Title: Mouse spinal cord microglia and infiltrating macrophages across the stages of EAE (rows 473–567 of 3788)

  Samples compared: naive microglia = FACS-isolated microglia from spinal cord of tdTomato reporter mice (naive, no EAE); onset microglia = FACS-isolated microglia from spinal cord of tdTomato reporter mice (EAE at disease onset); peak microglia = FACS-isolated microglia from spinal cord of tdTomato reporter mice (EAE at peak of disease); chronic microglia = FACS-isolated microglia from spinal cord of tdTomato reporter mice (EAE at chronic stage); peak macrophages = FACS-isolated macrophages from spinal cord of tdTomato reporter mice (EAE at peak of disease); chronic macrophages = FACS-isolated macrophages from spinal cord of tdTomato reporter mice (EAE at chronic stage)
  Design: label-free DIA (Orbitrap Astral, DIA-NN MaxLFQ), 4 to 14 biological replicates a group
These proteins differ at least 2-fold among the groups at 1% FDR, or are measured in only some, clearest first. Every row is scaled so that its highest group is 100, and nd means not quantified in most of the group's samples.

  C4b – Complement C4-B | naive microglia = 23, onset microglia = 28, peak microglia = 100, chronic microglia = 82, peak macrophages = 13, chronic macrophages = 14
  Ccdc90b – Coiled-coil domain-containing protein 90B, mitochondrial | naive microglia = 61, onset microglia = 56, peak microglia = 66, chronic microglia = 100, peak macrophages = 37, chronic macrophages = 25
  Trim24 – Transcription intermediary factor 1-alpha | naive microglia = 75, onset microglia = 100, peak microglia = 30, chronic microglia = 51, peak macrophages = 22, chronic macrophages = 27
  Copz2 – Coatomer subunit zeta-2 | naive microglia = 77, onset microglia = 63, peak microglia = 87, chronic microglia = 100, peak macrophages = 22, chronic macrophages = 27
  Tgfbi – Transforming growth factor-beta-induced protein ig-h3 | naive microglia = nd, onset microglia = nd, peak microglia = 23, chronic microglia = 11, peak macrophages = 100, chronic macrophages = 75
  Shmt1 – Serine hydroxymethyltransferase, cytosolic | naive microglia = 21, onset microglia = 22, peak microglia = 57, chronic microglia = 45, peak macrophages = 100, chronic macrophages = 75
  Tk2 – Thymidine kinase 2, mitochondrial | naive microglia = 92, onset microglia = 87, peak microglia = 63, chronic microglia = 100, peak macrophages = 29, chronic macrophages = 32
  Ltc4s – Leukotriene C4 synthase | naive microglia = 78, onset microglia = 100, peak microglia = 20, chronic microglia = 13, peak macrophages = nd, chronic macrophages = nd
  Isg15 – Ubiquitin-like protein ISG15 | naive microglia = 16, onset microglia = 26, peak microglia = 90, chronic microglia = 56, peak macrophages = 100, chronic macrophages = 92
  Mob3a – MOB kinase activator 3A | naive microglia = 41, onset microglia = 47, peak microglia = 25, chronic microglia = 25, peak macrophages = 49, chronic macrophages = 100
  Sez6l2 – Seizure 6-like protein 2 | naive microglia = 94, onset microglia = 100, peak microglia = 72, chronic microglia = 62, peak macrophages = 13, chronic macrophages = nd
  Hmgb2 – High mobility group protein B2 | naive microglia = 19, onset microglia = 26, peak microglia = 73, chronic microglia = 33, peak macrophages = 68, chronic macrophages = 100
  Aacs – Acetoacetyl-CoA synthetase | naive microglia = 29, onset microglia = 25, peak microglia = 50, chronic microglia = 33, peak macrophages = 64, chronic macrophages = 100
  Mcm4 – DNA replication licensing factor MCM4 | naive microglia = 19, onset microglia = 20, peak microglia = 100, chronic microglia = 18, peak macrophages = 75, chronic macrophages = 97
  Grap2 – GRB2-related adaptor protein 2 | naive microglia = nd, onset microglia = nd, peak microglia = 15, chronic microglia = nd, peak macrophages = 100, chronic macrophages = 73
  Tbc1d10b – TBC1 domain family member 10B | naive microglia = 35, onset microglia = 34, peak microglia = 37, chronic microglia = 35, peak macrophages = 80, chronic macrophages = 100
  Cand2 – Cullin-associated NEDD8-dissociated protein 2 | naive microglia = 96, onset microglia = 92, peak microglia = 75, chronic microglia = 100, peak macrophages = 29, chronic macrophages = 32
  Gfm2 – Ribosome-releasing factor 2, mitochondrial | naive microglia = 25, onset microglia = 26, peak microglia = 35, chronic microglia = 29, peak macrophages = 78, chronic macrophages = 100
  Afm – Afamin | naive microglia = 100, onset microglia = 93, peak microglia = 8, chronic microglia = 9, peak macrophages = 6, chronic macrophages = 87
  Comt – Catechol O-methyltransferase | naive microglia = 89, onset microglia = 85, peak microglia = 78, chronic microglia = 100, peak macrophages = 33, chronic macrophages = 36
  Hmga1 – High mobility group protein HMG-I/HMG-Y | naive microglia = 97, onset microglia = 100, peak microglia = 20, chronic microglia = 40, peak macrophages = 28, chronic macrophages = 14
  Arf6 – ADP-ribosylation factor 6 | naive microglia = 38, onset microglia = 38, peak microglia = 34, chronic microglia = 34, peak macrophages = 60, chronic macrophages = 100
  Saraf – Store-operated calcium entry-associated regulatory factor | naive microglia = 100, onset microglia = 97, peak microglia = 60, chronic microglia = 79, peak macrophages = 39, chronic macrophages = 27
  Ptms – Parathymosin | naive microglia = 69, onset microglia = 100, peak microglia = 63, chronic microglia = 81, peak macrophages = 16, chronic macrophages = 28
  Ppp2r5a – Serine/threonine-protein phosphatase 2A 56 kDa regulatory subunit alpha isoform | naive microglia = 37, onset microglia = 36, peak microglia = 49, chronic microglia = 39, peak macrophages = 88, chronic macrophages = 100
  Sh3pxd2a – SH3 and PX domain-containing protein 2A | naive microglia = 100, onset microglia = 83, peak microglia = 45, chronic microglia = 43, peak macrophages = 17, chronic macrophages = 24
  Mpi – Mannose-6-phosphate isomerase | naive microglia = 93, onset microglia = 100, peak microglia = 75, chronic microglia = 85, peak macrophages = 27, chronic macrophages = 33
  Crip1 – Cysteine-rich protein 1 | naive microglia = 15, onset microglia = nd, peak microglia = 32, chronic microglia = 17, peak macrophages = 100, chronic macrophages = 78
  Fmo5 – Flavin-containing monooxygenase 5 | naive microglia = 100, onset microglia = 95, peak microglia = 58, chronic microglia = 92, peak macrophages = 22, chronic macrophages = 36
  Abr – Active breakpoint cluster region-related protein | naive microglia = 32, onset microglia = 33, peak microglia = 63, chronic microglia = 57, peak macrophages = 94, chronic macrophages = 100
  Oas1a – 2'-5'-oligoadenylate synthase 1A | naive microglia = 18, onset microglia = 25, peak microglia = 88, chronic microglia = 67, peak macrophages = 100, chronic macrophages = 80
  Tmlhe – Trimethyllysine dioxygenase, mitochondrial | naive microglia = 62, onset microglia = 64, peak microglia = 74, chronic microglia = 100, peak macrophages = 18, chronic macrophages = 21
  Unc45a – Protein unc-45 homolog A | naive microglia = 35, onset microglia = 32, peak microglia = 38, chronic microglia = 32, peak macrophages = 100, chronic macrophages = 89
  Susd3 – Sushi domain-containing protein 3 | naive microglia = 99, onset microglia = 100, peak microglia = 28, chronic microglia = 54, peak macrophages = 12, chronic macrophages = 27
  Tpst2 – Protein-tyrosine sulfotransferase 2 | naive microglia = 100, onset microglia = 98, peak microglia = 80, chronic microglia = 66, peak macrophages = 39, chronic macrophages = 31
  Znf22 – Zinc finger protein 22 | naive microglia = 83, onset microglia = 100, peak microglia = 32, chronic microglia = 58, peak macrophages = 43, chronic macrophages = 21
  Ppm1f – Protein phosphatase 1F | naive microglia = 94, onset microglia = 90, peak microglia = 71, chronic microglia = 100, peak macrophages = 33, chronic macrophages = 42
  Ctps1 – CTP synthase 1 | naive microglia = 29, onset microglia = 29, peak microglia = 72, chronic microglia = 49, peak macrophages = 100, chronic macrophages = 100
  Ghdc – GH3 domain-containing protein | naive microglia = 100, onset microglia = 85, peak microglia = 46, chronic microglia = 66, peak macrophages = 29, chronic macrophages = 31
  Gyg1 – Glycogenin-1 | naive microglia = 43, onset microglia = 35, peak microglia = 50, chronic microglia = 41, peak macrophages = 75, chronic macrophages = 100
  Arhgap1 – Rho GTPase-activating protein 1 | naive microglia = 38, onset microglia = 42, peak microglia = 50, chronic microglia = 33, peak macrophages = 80, chronic macrophages = 100
  Sh3bgrl – Adapter Sh3bgrl | naive microglia = 12, onset microglia = 14, peak microglia = 34, chronic microglia = 19, peak macrophages = 100, chronic macrophages = 55
  Cep135 – Centrosomal protein of 135 kDa | naive microglia = 100, onset microglia = 90, peak microglia = 35, chronic microglia = 39, peak macrophages = 21, chronic macrophages = 31
  Tmem205 – Transmembrane protein 205 | naive microglia = 19, onset microglia = 22, peak microglia = 33, chronic microglia = 52, peak macrophages = 75, chronic macrophages = 100
  Rpl22l1 – Ribosomal protein eL22-like 1 | naive microglia = 19, onset microglia = 23, peak microglia = 100, chronic microglia = 30, peak macrophages = 100, chronic macrophages = 46
  Ctsc – Dipeptidyl peptidase 1 | naive microglia = 14, onset microglia = 15, peak microglia = 58, chronic microglia = 36, peak macrophages = 100, chronic macrophages = 34
  Hat1 – Histone acetyltransferase type B catalytic subunit | naive microglia = 26, onset microglia = 26, peak microglia = 100, chronic microglia = 31, peak macrophages = 90, chronic macrophages = 75
  Inpp4b – Type II inositol 3,4-bisphosphate 4-phosphatase | naive microglia = 100, onset microglia = 60, peak microglia = 48, chronic microglia = 81, peak macrophages = 18, chronic macrophages = 32
  Dhfr – Dihydrofolate reductase | naive microglia = 21, onset microglia = 28, peak microglia = 100, chronic microglia = 57, peak macrophages = 98, chronic macrophages = 90
  Pwwp2a – PWWP domain-containing protein 2A | naive microglia = 76, onset microglia = 100, peak microglia = 25, chronic microglia = 35, peak macrophages = 12, chronic macrophages = 15
  Ints6l – Integrator complex subunit 6-like | naive microglia = 100, onset microglia = 99, peak microglia = 57, chronic microglia = 57, peak macrophages = 27, chronic macrophages = 30
  Pc – Pyruvate carboxylase, mitochondrial | naive microglia = 100, onset microglia = 94, peak microglia = 90, chronic microglia = 76, peak macrophages = 15, chronic macrophages = 21
  Slc12a5 – Solute carrier family 12 member 5 | naive microglia = 78, onset microglia = 62, peak microglia = 100, chronic microglia = 71, peak macrophages = 24, chronic macrophages = 18
  Myo9b – Unconventional myosin-IXb | naive microglia = 30, onset microglia = 31, peak microglia = 49, chronic microglia = 54, peak macrophages = 73, chronic macrophages = 100
  Ncaph – Condensin complex subunit 2 | naive microglia = nd, onset microglia = nd, peak microglia = 100, chronic microglia = 14, peak macrophages = 84, chronic macrophages = 68
  Wdfy4 – WD repeat- and FYVE domain-containing protein 4 | naive microglia = 27, onset microglia = 26, peak microglia = 29, chronic microglia = 28, peak macrophages = 40, chronic macrophages = 100
  Ifit2 – Interferon-induced protein with tetratricopeptide repeats 2 | naive microglia = 17, onset microglia = 18, peak microglia = 100, chronic microglia = 92, peak macrophages = 78, chronic macrophages = 52
  Spag9 – C-Jun-amino-terminal kinase-interacting protein 4 | naive microglia = 35, onset microglia = 35, peak microglia = 37, chronic microglia = 33, peak macrophages = 68, chronic macrophages = 100
  Ifit1 – Antiviral innate immune response effector IFIT1 | naive microglia = 14, onset microglia = 20, peak microglia = 89, chronic microglia = 55, peak macrophages = 100, chronic macrophages = 56
  Pdcd4 – Programmed cell death protein 4 | naive microglia = 59, onset microglia = 66, peak microglia = 23, chronic microglia = 47, peak macrophages = 44, chronic macrophages = 100
  Ifih1 – Interferon-induced helicase C domain-containing protein 1 | naive microglia = 29, onset microglia = 32, peak microglia = 73, chronic microglia = 56, peak macrophages = 100, chronic macrophages = 97
  Tgm2 – Protein-glutamine gamma-glutamyltransferase 2 | naive microglia = 18, onset microglia = 19, peak microglia = 52, chronic microglia = 34, peak macrophages = 100, chronic macrophages = 55
  C1qb – Complement C1q subcomponent subunit B | naive microglia = 91, onset microglia = 92, peak microglia = 83, chronic microglia = 100, peak macrophages = 26, chronic macrophages = 26
  Acp5 – Tartrate-resistant acid phosphatase type 5 | naive microglia = nd, onset microglia = nd, peak microglia = 20, chronic microglia = 9, peak macrophages = 100, chronic macrophages = 67
  Jade2 – E3 ubiquitin-protein ligase Jade-2 | naive microglia = 75, onset microglia = 100, peak microglia = 29, chronic microglia = 46, peak macrophages = 13, chronic macrophages = 30
  Tmem65 – Transmembrane protein 65 | naive microglia = 100, onset microglia = 99, peak microglia = 44, chronic microglia = 71, peak macrophages = 19, chronic macrophages = 32
  Ldb1 – LIM domain-binding protein 1 | naive microglia = 100, onset microglia = 89, peak microglia = 47, chronic microglia = 59, peak macrophages = 27, chronic macrophages = 22
  Cryz – Quinone oxidoreductase | naive microglia = 100, onset microglia = 97, peak microglia = 54, chronic microglia = 93, peak macrophages = 31, chronic macrophages = 32
  Thumpd2 – U6 snRNA (guanine-N(2))-methyltransferase THUMPD2 | naive microglia = 84, onset microglia = 100, peak microglia = 29, chronic microglia = 50, peak macrophages = 22, chronic macrophages = 31
  Nlrc4 – NLR family CARD domain-containing protein 4 | naive microglia = nd, onset microglia = nd, peak microglia = 33, chronic microglia = 18, peak macrophages = 100, chronic macrophages = 93
  Ctnna1 – Catenin alpha-1 | naive microglia = 31, onset microglia = 28, peak microglia = 28, chronic microglia = 22, peak macrophages = 76, chronic macrophages = 100
  Coro2a – Coronin-2A | naive microglia = 35, onset microglia = 33, peak microglia = 38, chronic microglia = 26, peak macrophages = 69, chronic macrophages = 100
  Rap1gds1 – Rap1 GTPase-GDP dissociation stimulator 1 | naive microglia = 100, onset microglia = 100, peak microglia = 69, chronic microglia = 82, peak macrophages = 40, chronic macrophages = 44
  Adap2 – Arf-GAP with dual PH domain-containing protein 2 | naive microglia = 100, onset microglia = 98, peak microglia = 53, chronic microglia = 75, peak macrophages = 32, chronic macrophages = 26
  Pyroxd2 – Pyridine nucleotide-disulfide oxidoreductase domain-containing protein 2 | naive microglia = 43, onset microglia = 52, peak microglia = 46, chronic microglia = 100, peak macrophages = 17, chronic macrophages = nd
  Myef2 – Myelin expression factor 2 | naive microglia = 89, onset microglia = 100, peak microglia = 37, chronic microglia = 50, peak macrophages = 36, chronic macrophages = 25
  Pmvk – Phosphomevalonate kinase | naive microglia = 22, onset microglia = 26, peak microglia = 75, chronic microglia = 33, peak macrophages = 100, chronic macrophages = 61
  Osbpl3 – Oxysterol-binding protein-related protein 3 | naive microglia = 26, onset microglia = 21, peak microglia = 30, chronic microglia = 38, peak macrophages = 100, chronic macrophages = 98
  Septin1 – Septin-1 | naive microglia = nd, onset microglia = nd, peak microglia = 16, chronic microglia = 18, peak macrophages = 62, chronic macrophages = 100
  Nfic – Nuclear factor 1 C-type | naive microglia = 83, onset microglia = 100, peak microglia = 34, chronic microglia = 59, peak macrophages = 20, chronic macrophages = 31
  Acaca – Acetyl-CoA carboxylase 1 | naive microglia = 32, onset microglia = 28, peak microglia = 48, chronic microglia = 45, peak macrophages = 100, chronic macrophages = 100
  Mccc2 – Methylcrotonoyl-CoA carboxylase beta chain, mitochondrial | naive microglia = 100, onset microglia = 94, peak microglia = 71, chronic microglia = 90, peak macrophages = 25, chronic macrophages = 42
  Ifit3 – Interferon-induced protein with tetratricopeptide repeats 3 | naive microglia = 21, onset microglia = 21, peak microglia = 100, chronic microglia = 96, peak macrophages = 72, chronic macrophages = 43
  Tmem106a – Transmembrane protein 106A | naive microglia = 25, onset microglia = 19, peak microglia = 57, chronic microglia = 40, peak macrophages = 100, chronic macrophages = 74
  Ahcyl2 – Putative adenosylhomocysteinase 3 | naive microglia = 48, onset microglia = 40, peak microglia = 36, chronic microglia = 32, peak macrophages = 70, chronic macrophages = 100
  Ahsg – Alpha-2-HS-glycoprotein | naive microglia = 99, onset microglia = 100, peak microglia = 7, chronic microglia = 13, peak macrophages = 7, chronic macrophages = 56
  Cblb – E3 ubiquitin-protein ligase CBL-B | naive microglia = 26, onset microglia = 24, peak microglia = 32, chronic microglia = 29, peak macrophages = 100, chronic macrophages = 92
  Mcur1 – Mitochondrial calcium uniporter regulator 1 | naive microglia = 92, onset microglia = 94, peak microglia = 78, chronic microglia = 100, peak macrophages = 37, chronic macrophages = 33
  Bcl2 – Apoptosis regulator Bcl-2 | naive microglia = 15, onset microglia = 23, peak microglia = 16, chronic microglia = 16, peak macrophages = 50, chronic macrophages = 100
  Ccdc88b – Coiled-coil domain-containing protein 88B | naive microglia = 32, onset microglia = 29, peak microglia = 42, chronic microglia = 30, peak macrophages = 78, chronic macrophages = 100
  Sp100 – Nuclear autoantigen Sp-100 | naive microglia = 23, onset microglia = 29, peak microglia = 61, chronic microglia = 51, peak macrophages = 100, chronic macrophages = 76
  Svil – Supervillin | naive microglia = 32, onset microglia = 29, peak microglia = 30, chronic microglia = 27, peak macrophages = 100, chronic macrophages = 77
  Adss2 – Adenylosuccinate synthetase isozyme 2 | naive microglia = 38, onset microglia = 36, peak microglia = 43, chronic microglia = 31, peak macrophages = 100, chronic macrophages = 71
  Rab43 – Ras-related protein Rab-43 | naive microglia = 33, onset microglia = 28, peak microglia = 47, chronic microglia = 33, peak macrophages = 55, chronic macrophages = 100
  Hide1 – Protein HIDE1 | naive microglia = 15, onset microglia = nd, peak microglia = 34, chronic microglia = 19, peak macrophages = 100, chronic macrophages = 62